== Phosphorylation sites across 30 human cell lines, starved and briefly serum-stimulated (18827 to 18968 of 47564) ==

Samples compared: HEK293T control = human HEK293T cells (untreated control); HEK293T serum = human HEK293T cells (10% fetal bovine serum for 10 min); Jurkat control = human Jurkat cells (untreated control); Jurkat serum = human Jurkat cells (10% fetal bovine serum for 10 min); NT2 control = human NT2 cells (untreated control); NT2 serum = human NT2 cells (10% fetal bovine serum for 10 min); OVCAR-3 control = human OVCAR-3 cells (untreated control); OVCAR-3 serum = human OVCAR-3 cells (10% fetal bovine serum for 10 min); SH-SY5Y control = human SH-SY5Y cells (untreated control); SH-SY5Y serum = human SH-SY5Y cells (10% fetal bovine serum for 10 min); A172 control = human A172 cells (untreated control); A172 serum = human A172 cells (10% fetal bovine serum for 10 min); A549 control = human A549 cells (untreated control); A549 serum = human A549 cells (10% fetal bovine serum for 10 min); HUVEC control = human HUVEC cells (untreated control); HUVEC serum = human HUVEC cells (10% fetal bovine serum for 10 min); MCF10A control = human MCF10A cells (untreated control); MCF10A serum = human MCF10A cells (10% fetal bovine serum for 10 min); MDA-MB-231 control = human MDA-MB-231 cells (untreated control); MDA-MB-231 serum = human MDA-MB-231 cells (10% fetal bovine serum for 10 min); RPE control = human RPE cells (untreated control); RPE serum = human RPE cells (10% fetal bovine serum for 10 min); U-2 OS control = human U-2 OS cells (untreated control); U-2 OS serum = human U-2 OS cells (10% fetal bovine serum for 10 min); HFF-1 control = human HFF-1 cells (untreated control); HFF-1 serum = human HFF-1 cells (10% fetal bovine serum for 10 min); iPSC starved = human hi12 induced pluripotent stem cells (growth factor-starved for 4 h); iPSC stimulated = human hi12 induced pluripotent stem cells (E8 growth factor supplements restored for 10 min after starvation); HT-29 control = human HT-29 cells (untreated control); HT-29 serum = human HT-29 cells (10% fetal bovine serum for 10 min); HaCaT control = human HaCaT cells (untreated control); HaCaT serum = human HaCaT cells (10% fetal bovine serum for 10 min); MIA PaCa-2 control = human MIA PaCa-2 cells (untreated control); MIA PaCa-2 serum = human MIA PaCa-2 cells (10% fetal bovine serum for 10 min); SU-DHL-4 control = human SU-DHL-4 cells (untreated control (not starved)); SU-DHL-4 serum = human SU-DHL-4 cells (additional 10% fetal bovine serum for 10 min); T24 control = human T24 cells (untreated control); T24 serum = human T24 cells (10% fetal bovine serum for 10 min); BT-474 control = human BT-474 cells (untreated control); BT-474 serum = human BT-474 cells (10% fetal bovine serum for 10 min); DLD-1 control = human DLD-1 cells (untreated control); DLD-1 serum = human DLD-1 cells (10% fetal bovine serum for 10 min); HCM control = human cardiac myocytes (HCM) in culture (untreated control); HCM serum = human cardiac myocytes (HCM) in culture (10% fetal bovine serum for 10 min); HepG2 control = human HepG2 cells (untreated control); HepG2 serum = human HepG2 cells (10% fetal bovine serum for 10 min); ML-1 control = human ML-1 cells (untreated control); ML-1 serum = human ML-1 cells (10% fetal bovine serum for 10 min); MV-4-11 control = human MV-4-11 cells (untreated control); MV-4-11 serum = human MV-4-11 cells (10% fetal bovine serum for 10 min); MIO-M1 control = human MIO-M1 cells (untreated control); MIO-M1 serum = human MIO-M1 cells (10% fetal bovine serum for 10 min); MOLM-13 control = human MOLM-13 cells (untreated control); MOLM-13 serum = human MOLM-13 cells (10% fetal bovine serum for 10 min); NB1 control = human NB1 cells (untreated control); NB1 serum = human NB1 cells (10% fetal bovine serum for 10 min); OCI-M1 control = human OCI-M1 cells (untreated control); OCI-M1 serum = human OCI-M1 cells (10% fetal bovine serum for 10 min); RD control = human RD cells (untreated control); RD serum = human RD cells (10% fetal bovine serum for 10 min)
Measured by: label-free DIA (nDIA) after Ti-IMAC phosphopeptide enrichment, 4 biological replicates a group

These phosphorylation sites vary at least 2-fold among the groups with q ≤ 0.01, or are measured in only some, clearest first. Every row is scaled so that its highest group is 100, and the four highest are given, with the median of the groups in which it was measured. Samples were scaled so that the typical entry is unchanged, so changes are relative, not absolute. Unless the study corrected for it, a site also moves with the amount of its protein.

RPS2 T285 [P15880]: HCM serum (100), HFF-1 serum (84), SH-SY5Y serum (29), MIO-M1 serum (25), median of 14 (9); SPDL1 S546 [Q96EA4]: A172 serum (100), A172 control (76), iPSC stimulated (24), iPSC starved (23), median of 10 (17); EIF3B S239 [P55884]: MIA PaCa-2 serum (100), MIA PaCa-2 control (90), U-2 OS serum (85), U-2 OS control (76), median of 38 (15); SETD2 T1853 [Q9BYW2]: OCI-M1 serum (100), SU-DHL-4 control (99), OCI-M1 control (93), MV-4-11 serum (92), median of 60 (24); PCNT T1344 [O95613]: HFF-1 control (100), HFF-1 serum (94), RPE control (<1), RPE serum (<1); CTDP1 S740 [Q9Y5B0]: MV-4-11 control (100), MV-4-11 serum (98), MIA PaCa-2 control (90), MIA PaCa-2 serum (87), median of 60 (37); ARHGAP27 S456 [Q6ZUM4]: SU-DHL-4 serum (100), SU-DHL-4 control (99), HT-29 serum (60), HT-29 control (44), median of 14 (23); SETD1A S1078 [O15047]: HT-29 control (100), HT-29 serum (51), MV-4-11 serum (49), SH-SY5Y serum (42), median of 46 (23); SAMD1 T130 [Q6SPF0]: NB1 control (100), BT-474 serum (93), NB1 serum (85), BT-474 control (66), median of 18 (15); CHD6 S1174 [Q8TD26]: T24 control (100), T24 serum (81), iPSC stimulated (60), iPSC starved (45), median of 38 (10); NPDC1 S229 [Q9NQX5]: HT-29 serum (100), HT-29 control (46), HaCaT control (43), SH-SY5Y control (32), median of 14 (12).
TSC2 S664 [P49815]: OCI-M1 serum (100), OCI-M1 control (64), RD serum (56), RD control (54), median of 48 (12); SLC12A2 S242 [P55011]: DLD-1 serum (100), DLD-1 control (44), HT-29 serum (8), HaCaT control (6), median of 24 (3); WDR20 S447 [Q8TBZ3]: DLD-1 control (100), SH-SY5Y control (91), HFF-1 control (85), RD control (80), median of 18 (21); KIAA1217 S1001 [Q5T5P2]: HaCaT control (100), BT-474 control (95), MCF10A control (67), BT-474 serum (57), median of 22 (11); ZBTB7B S487 [O15156]: MV-4-11 control (100), MV-4-11 serum (96), MCF10A serum (67), HaCaT serum (56), median of 8 (36); AFDN S1302 [P55196]: HepG2 control (100), HUVEC control (46), MDA-MB-231 control (39), BT-474 control (37), median of 44 (16); PARP2 S226 [Q9UGN5]: U-2 OS serum (100), OCI-M1 serum (81), HEK293T serum (74), BT-474 serum (60), median of 48 (18); CHAMP1 S445 [Q96JM3]: iPSC starved (100), SH-SY5Y control (96), NT2 control (94), SH-SY5Y serum (84), median of 60 (37); CHAMP1 S452 [Q96JM3]: iPSC starved (100), SH-SY5Y control (96), NT2 control (94), SH-SY5Y serum (84), median of 60 (37); MELK T518 [Q14680]: DLD-1 serum (100), MOLM-13 control (86), MOLM-13 serum (82), MDA-MB-231 serum (82), median of 42 (22); SCRN1 S248 [Q12765]: RD control (100), RD serum (84), NT2 serum (19), iPSC starved (18), median of 28 (6).
LMNB2 S552 [Q03252]: T24 serum (100), T24 control (96), A172 serum (88), A172 control (88), median of 58 (35); NSMF S292 [Q6X4W1]: MIA PaCa-2 serum (100), HepG2 control (72), MIA PaCa-2 control (68), MV-4-11 serum (41), median of 38 (15); RANBP2 S948 [P49792]: OVCAR-3 serum (100), OVCAR-3 control (78), iPSC stimulated (76), iPSC starved (58), median of 28 (15); CHD9 S550 [Q3L8U1]: A549 control (100), A549 serum (99), MCF10A control (85), MCF10A serum (74), median of 60 (25); ARHGEF5 S606 [Q12774]: HT-29 serum (100), MCF10A serum (51), OVCAR-3 serum (50), HT-29 control (48), median of 18 (12); ZNF827 S518 [Q17R98]: RPE control (100), RPE serum (98), HFF-1 control (91), HFF-1 serum (85), median of 52 (28); CARD10 S571 [Q9BWT7]: HUVEC serum (100), HUVEC control (99), MCF10A control (88), MCF10A serum (74), median of 38 (34); ATAD5 S369 [Q96QE3]: MOLM-13 serum (100), MOLM-13 control (78), OCI-M1 serum (73), OCI-M1 control (69), median of 38 (20); ARVCF T228 [O00192]: HUVEC serum (100), HUVEC control (90), SH-SY5Y control (82), BT-474 control (70), median of 28 (13); TMCC1 S382 [O94876]: HFF-1 control (100), HUVEC control (86), BT-474 serum (83), HUVEC serum (83), median of 60 (34); GTF2F1 S433 [P35269]: HaCaT control (100), T24 control (83), HaCaT serum (75), HFF-1 control (70), median of 60 (24).
DAXX T709 [Q9UER7]: NB1 control (100), T24 control (69), NB1 serum (68), SH-SY5Y serum (54), median of 52 (17); TUBA4A S48 [P68366]: HaCaT control (100), RD serum (75), RD control (75), SU-DHL-4 serum (74), median of 34 (17); ADRA2C S352 [P18825]: HepG2 control (100), HepG2 serum (94), NB1 control (21), NB1 serum (16), median of 16 (7); PDCD11 S1317 [Q14690]: MOLM-13 serum (100), MOLM-13 control (90), OCI-M1 control (55), OCI-M1 serum (43), median of 12 (3); FYN S21 [P06241]: Jurkat control (100), Jurkat serum (74), HEK293T control (68), HEK293T serum (58), median of 48 (21); ZKSCAN1 S359 [P17029]: HT-29 control (100), BT-474 control (92), HFF-1 serum (85), ML-1 serum (79), median of 54 (22); NOL12 S134 [Q9UGY1]: Jurkat serum (100), MOLM-13 control (97), MOLM-13 serum (96), Jurkat control (95), median of 60 (28); ARID1A S1600 [O14497]: SH-SY5Y serum (100), SH-SY5Y control (96), NT2 control (70), MV-4-11 serum (63), median of 26 (27); ETFA S172 [P13804]: HT-29 control (100), HT-29 serum (82), MCF10A control (17), HepG2 control (17), median of 18 (5); ZYX S308 [Q15942]: HFF-1 control (100), HUVEC control (64), HUVEC serum (53), RPE control (48), median of 60 (16); MIER1 Y258 [Q8N108]: SU-DHL-4 serum (100), OCI-M1 control (88), OCI-M1 serum (80), SU-DHL-4 control (61), median of 14 (21).
MLXIP S86 [Q9HAP2]: HUVEC serum (100), NB1 control (88), OCI-M1 serum (86), A172 control (83), median of 44 (22); KTN1 S75 [Q86UP2]: HUVEC serum (100), MIA PaCa-2 serum (94), U-2 OS serum (89), T24 serum (85), median of 60 (36); IQCC S438 [Q4KMZ1]: HEK293T serum (100), HEK293T control (86), T24 control (61), DLD-1 control (59), median of 54 (29); SLC39A10 T553 [Q9ULF5]: MCF10A serum (100), MCF10A control (70), HepG2 control (44), ML-1 control (38), median of 22 (19); DNAJC6 S658 [O75061]: OCI-M1 serum (100), OCI-M1 control (99), SH-SY5Y serum (21), Jurkat control (13), median of 26 (4); HEPH S1150 [Q9BQS7]: HCM serum (100), HCM control (69), OCI-M1 control (22), OCI-M1 serum (18), median of 12 (12); SMTN T373 [P53814]: T24 control (100), MDA-MB-231 control (52), MDA-MB-231 serum (43), U-2 OS control (24), median of 24 (8); COIL S566 [P38432]: A549 control (100), A549 serum (82), NB1 serum (71), NT2 control (69), median of 60 (36); DNMBP S1351 [Q6XZF7]: SU-DHL-4 control (100), SU-DHL-4 serum (99), T24 serum (83), ML-1 serum (53), median of 38 (17); FCHO2 S387 [Q0JRZ9]: HUVEC control (100), HUVEC serum (86), T24 control (81), A549 control (76), median of 52 (29); TRIM24 S660 [O15164]: iPSC starved (100), iPSC stimulated (89), HepG2 control (69), HepG2 serum (63), median of 60 (14).
PPFIBP2 T533 [Q8ND30]: BT-474 control (100), DLD-1 control (92), DLD-1 serum (66), A549 control (66), median of 24 (14); PHACTR4 S150 [Q8IZ21]: A549 serum (100), OCI-M1 serum (57), ML-1 control (44), HEK293T serum (41), median of 22 (14); BCAR3 S78 [O75815]: MDA-MB-231 control (100), RD serum (85), MIO-M1 control (76), RD control (76), median of 34 (17); PRKAR1B S3 [P31321]: SU-DHL-4 serum (100), SU-DHL-4 control (85), MIO-M1 control (69), A172 control (61), median of 52 (25); SUGT1 T265 [Q9Y2Z0]: HCM serum (100), HFF-1 serum (78), HaCaT serum (73), MOLM-13 control (67), median of 60 (22); PSMA3 S16 [P25788]: ML-1 control (100), ML-1 serum (49), NT2 serum (40), Jurkat serum (39), median of 32 (19); TBC1D1 S237 [Q86TI0]: U-2 OS control (100), U-2 OS serum (82), OVCAR-3 control (66), RPE serum (65), median of 60 (25); PTTG1 S165 [O95997]: iPSC stimulated (100), iPSC starved (91), MIA PaCa-2 serum (73), NT2 control (72), median of 60 (43); DNTTIP1 S161 [Q9H147]: SU-DHL-4 control (100), SU-DHL-4 serum (71), MV-4-11 control (70), MV-4-11 serum (64), median of 60 (26); SPATA2L S217 [Q8IUW3]: A172 control (100), A172 serum (71), ML-1 control (34), MV-4-11 serum (30), median of 30 (8); GRHL1 S95 [Q9NZI5]: BT-474 serum (100), BT-474 control (84), OVCAR-3 control (29), OVCAR-3 serum (25), median of 14 (3).
HOOK1 S235 [Q9UJC3]: DLD-1 serum (100), DLD-1 control (97), BT-474 serum (85), OVCAR-3 serum (84), median of 24 (32); ATP5MF S3 [P56134]: HepG2 control (100), HepG2 serum (94), MV-4-11 serum (55), MV-4-11 control (53), median of 48 (17); ANXA8L1 S325 [Q5VT79]: HaCaT control (100), MCF10A serum (44), HaCaT serum (38), MCF10A control (38), median of 6 (38); PROSER2 S382 [Q86WR7]: DLD-1 control (100), OVCAR-3 serum (89), OVCAR-3 control (88), MDA-MB-231 serum (84), median of 20 (18); ATP1A1 S499 [P05023]: MCF10A control (100), HepG2 serum (53), HepG2 control (51), MCF10A serum (45), median of 18 (10); DDX3X S24 [O00571]: Jurkat serum (100), MOLM-13 control (91), OCI-M1 control (76), MOLM-13 serum (66), median of 24 (34); BCL11B T313 and/or S318 [Q9C0K0]: Jurkat serum (100), Jurkat control (95), U-2 OS serum (6), A549 serum (4), median of 12 (2); MLF2 S238 [Q15773]: MIA PaCa-2 serum (100), MIA PaCa-2 control (89), NT2 control (50), NT2 serum (38), median of 60 (9); BICC1 S766 [Q9H694]: T24 control (100), T24 serum (96), HFF-1 control (46), A549 control (41), median of 20 (14); CSRP1 S81 [P21291]: HCM control (100), HCM serum (54), HUVEC control (27), HT-29 control (26), median of 28 (11); IRF2BPL S659 [Q9H1B7]: RPE control (100), HFF-1 control (97), HepG2 control (78), RPE serum (70), median of 60 (17).
ANKLE2 S875 [Q86XL3]: T24 control (100), BT-474 control (93), BT-474 serum (90), HEK293T control (75), median of 32 (26); TMX1 S280 [Q9H3N1]: MDA-MB-231 control (100), MDA-MB-231 serum (97), Jurkat control (97), Jurkat serum (91), median of 58 (21); TOR1AIP1 Y45 [Q5JTV8]: NB1 control (100), NB1 serum (94), HFF-1 control (71), HFF-1 serum (56), median of 34 (20); DOK1 Y296 [Q99704]: U-2 OS serum (100), U-2 OS control (91), HFF-1 serum (36), OCI-M1 serum (27), median of 20 (12); BOD1L1 S1531 [Q8NFC6]: NT2 control (100), SH-SY5Y control (95), SU-DHL-4 serum (87), SU-DHL-4 control (86), median of 56 (27); GPSM1 S569 [Q86YR5]: MIO-M1 serum (100), HFF-1 serum (94), A172 serum (73), A172 control (57), median of 32 (13); SPEN T2421 [Q96T58]: HEK293T serum (100), HEK293T control (94), MV-4-11 serum (83), SH-SY5Y control (80), median of 54 (43); RNF2 S168 [Q99496]: NT2 serum (100), U-2 OS control (92), HEK293T serum (90), U-2 OS serum (83), median of 42 (19); SOX11 S278 [P35716]: SH-SY5Y serum (100), SH-SY5Y control (64), NB1 serum (58), BT-474 serum (45), median of 14 (13); RBM39 S136 [Q14498]: MCF10A control (100), MCF10A serum (83), HepG2 serum (80), HT-29 control (80), median of 60 (45); ARHGEF18 S1312 [Q6ZSZ5]: HFF-1 serum (100), MV-4-11 serum (87), HCM serum (86), MV-4-11 control (76), median of 60 (23).
MAP2 S1790 [P11137]: RD serum (100), RD control (96), SH-SY5Y control (33), SH-SY5Y serum (25), median of 16 (4); HSPG2 S105 [P98160]: HUVEC serum (100), HUVEC control (100), HFF-1 control (43), HFF-1 serum (42), median of 10 (30); KATNA1 S170 [O75449]: HaCaT control (100), HaCaT serum (89), HT-29 serum (73), HT-29 control (72), median of 60 (29); FKBP15 S1065 [Q5T1M5]: MV-4-11 control (100), MV-4-11 serum (99), RD control (97), MOLM-13 control (91), median of 36 (32); FCHO2 S508 [Q0JRZ9]: OVCAR-3 control (100), OVCAR-3 serum (68), MCF10A control (40), MCF10A serum (37), median of 46 (17); SLC25A3 S353 [Q00325]: RPE serum (100), MIO-M1 serum (75), HepG2 control (51), HepG2 serum (47), median of 36 (17); BNC2 S829 [Q6ZN30]: HCM serum (100), RPE serum (89), OVCAR-3 control (86), OVCAR-3 serum (85), median of 26 (43); SRRM2 S1257 [Q9UQ35]: MIA PaCa-2 serum (100), MIA PaCa-2 control (69), RD serum (55), RD control (53), median of 58 (18); DGCR8 S8 [Q8WYQ5]: Jurkat serum (100), OCI-M1 serum (93), OCI-M1 control (82), BT-474 control (82), median of 58 (48); UNC5B S462 [Q8IZJ1]: NB1 control (100), HaCaT control (82), NB1 serum (59), SH-SY5Y control (28), median of 8 (26); KDM5A S1438 [P29375]: OCI-M1 control (100), SU-DHL-4 control (95), OCI-M1 serum (90), OVCAR-3 control (75), median of 50 (33).
DENND4C S1278 [Q5VZ89]: HFF-1 serum (100), HFF-1 control (85), RPE serum (76), MCF10A control (71), median of 60 (26); ADAM22 S857 [Q9P0K1]: HT-29 serum (100), MIA PaCa-2 serum (84), SH-SY5Y control (82), HT-29 control (68), median of 10 (29); HYCC2 S416 [Q8IXS8]: BT-474 control (100), DLD-1 control (68), MIA PaCa-2 control (67), HepG2 control (59), median of 20 (14); MPLKIP S93 [Q8TAP9]: SU-DHL-4 control (100), SU-DHL-4 serum (86), OVCAR-3 serum (56), HaCaT serum (54), median of 60 (21); SND1 T779 [Q7KZF4]: MOLM-13 serum (100), MOLM-13 control (85), SU-DHL-4 control (67), ML-1 control (53), median of 22 (16); NFE2L2 S433 [Q16236]: A549 serum (100), A549 control (82), U-2 OS serum (38), HepG2 serum (38), median of 58 (18); GIT1 S361 [Q9Y2X7]: RPE control (100), MCF10A control (99), RPE serum (98), MCF10A serum (78), median of 18 (33); PKP3 S196 [Q9Y446]: DLD-1 serum (100), HaCaT control (90), HaCaT serum (87), DLD-1 control (73), median of 20 (40); DVL3 S125 [Q92997]: HFF-1 control (100), RPE control (56), A172 control (43), NB1 control (43), median of 60 (19); CKAP4 S460 [Q07065]: HFF-1 serum (100), HCM serum (70), HCM control (64), HFF-1 control (53), median of 18 (6); YEATS2 S519 [Q9ULM3]: NT2 control (100), HEK293T control (73), NT2 serum (63), HEK293T serum (49), median of 58 (20).
FUBP1 S195 [Q96AE4]: Jurkat control (100), Jurkat serum (53), OVCAR-3 control (18), SH-SY5Y serum (16), median of 22 (5); CEP43 S160 [O95684]: U-2 OS serum (100), U-2 OS control (99), MIA PaCa-2 serum (84), Jurkat serum (83), median of 60 (42); CEP43 S156 [O95684]: U-2 OS serum (100), U-2 OS control (99), MIA PaCa-2 serum (84), Jurkat serum (83), median of 60 (42); CHORDC1 S110 [Q9UHD1]: U-2 OS control (100), U-2 OS serum (73), OCI-M1 serum (70), OCI-M1 control (69), median of 56 (9); GAPVD1 S1023 [Q14C86]: OVCAR-3 serum (100), OVCAR-3 control (29), HEK293T serum (26), MDA-MB-231 serum (25), median of 22 (4); ZC3H13 S198 [Q5T200]: MIA PaCa-2 serum (100), SU-DHL-4 control (89), HT-29 serum (83), MIA PaCa-2 control (82), median of 60 (11); NKD2 S176 [Q969F2]: MV-4-11 serum (100), MV-4-11 control (97), Jurkat control (50), OCI-M1 serum (49), median of 22 (10); EML4 S144 [Q9HC35]: HepG2 serum (100), HepG2 control (88), HCM serum (59), HCM control (57), median of 60 (14); WDR33 S1181 [Q9C0J8]: MV-4-11 serum (100), HEK293T serum (94), NT2 control (89), NT2 serum (87), median of 38 (42); RAB11FIP3 S52 [O75154]: BT-474 serum (100), HFF-1 serum (83), Jurkat serum (70), Jurkat control (69), median of 46 (28); NFKB2 S23 [Q00653]: OVCAR-3 control (100), OVCAR-3 serum (92), MDA-MB-231 serum (50), MDA-MB-231 control (36), median of 26 (12).
PGM1 T115 [P36871]: T24 serum (100), T24 control (86), A549 control (20), Jurkat control (16), median of 24 (7); REST S750 [Q13127]: U-2 OS control (100), MOLM-13 serum (84), U-2 OS serum (77), MOLM-13 control (77), median of 56 (25); MYBL1 S458 [P10243]: SU-DHL-4 serum (100), SU-DHL-4 control (100), MDA-MB-231 serum (94), MDA-MB-231 control (94), median of 22 (10); CARS1 S307 [P49589]: RPE control (100), RPE serum (97), HFF-1 control (86), A549 control (72), median of 58 (19); SPEN S96 [Q96T58]: HEK293T control (100), HEK293T serum (72), SH-SY5Y control (63), T24 control (62), median of 16 (13); ATG4C S369 [Q96DT6]: SU-DHL-4 control (100), SU-DHL-4 serum (77), Jurkat serum (46), Jurkat control (46), median of 18 (25); RAB23 T184 [Q9ULC3]: HFF-1 serum (100), MIO-M1 serum (86), HFF-1 control (65), MIO-M1 control (43), median of 16 (5); RAB11FIP1 S357 [Q6WKZ4]: BT-474 control (100), MOLM-13 serum (99), ML-1 control (97), SU-DHL-4 serum (95), median of 58 (38); CCDC8 S487 [Q9H0W5]: ML-1 serum (100), ML-1 control (83), MIO-M1 serum (54), HEK293T control (34), median of 10 (12); TCF3 T355 [P15923]: Jurkat control (100), Jurkat serum (95), iPSC starved (65), iPSC stimulated (64), median of 16 (29); IRS4 S872 [O14654]: HEK293T control (100), HEK293T serum (80), NT2 control (<1), NT2 serum (<1).
SCAND1 S52 [P57086]: T24 serum (100), T24 control (68), Jurkat control (52), Jurkat serum (47), median of 10 (24); OGFR S645 [Q9NZT2]: T24 serum (100), A172 serum (92), HaCaT serum (87), MDA-MB-231 serum (84), median of 60 (41); SETD5 S1198 [Q9C0A6]: SH-SY5Y serum (100), SH-SY5Y control (89), NB1 serum (76), BT-474 control (73), median of 60 (34); USPL1 T99 [Q5W0Q7]: iPSC stimulated (100), iPSC starved (87), HEK293T serum (77), NB1 control (59), median of 34 (13); HELZ2 S585 [Q9BYK8]: MIA PaCa-2 serum (100), MIA PaCa-2 control (89), MDA-MB-231 serum (72), HT-29 serum (69), median of 34 (27); SENP3 S26 [Q9H4L4]: NB1 control (100), NB1 serum (99), SU-DHL-4 control (96), HEK293T serum (85), median of 60 (21); AGAP1 T303 [Q9UPQ3]: U-2 OS control (100), HepG2 control (98), NB1 control (91), BT-474 control (72), median of 40 (9); ZNF532 S294 [Q9HCE3]: NT2 control (100), iPSC starved (58), iPSC stimulated (46), SH-SY5Y control (37), median of 20 (8); NCOR1 S1756 [O75376]: SU-DHL-4 control (100), MIO-M1 control (59), SU-DHL-4 serum (52), MIO-M1 serum (37), median of 44 (23); SEMA5A S1010 [Q13591]: HFF-1 serum (100), NB1 serum (38), NB1 control (21), DLD-1 serum (13), median of 16 (3).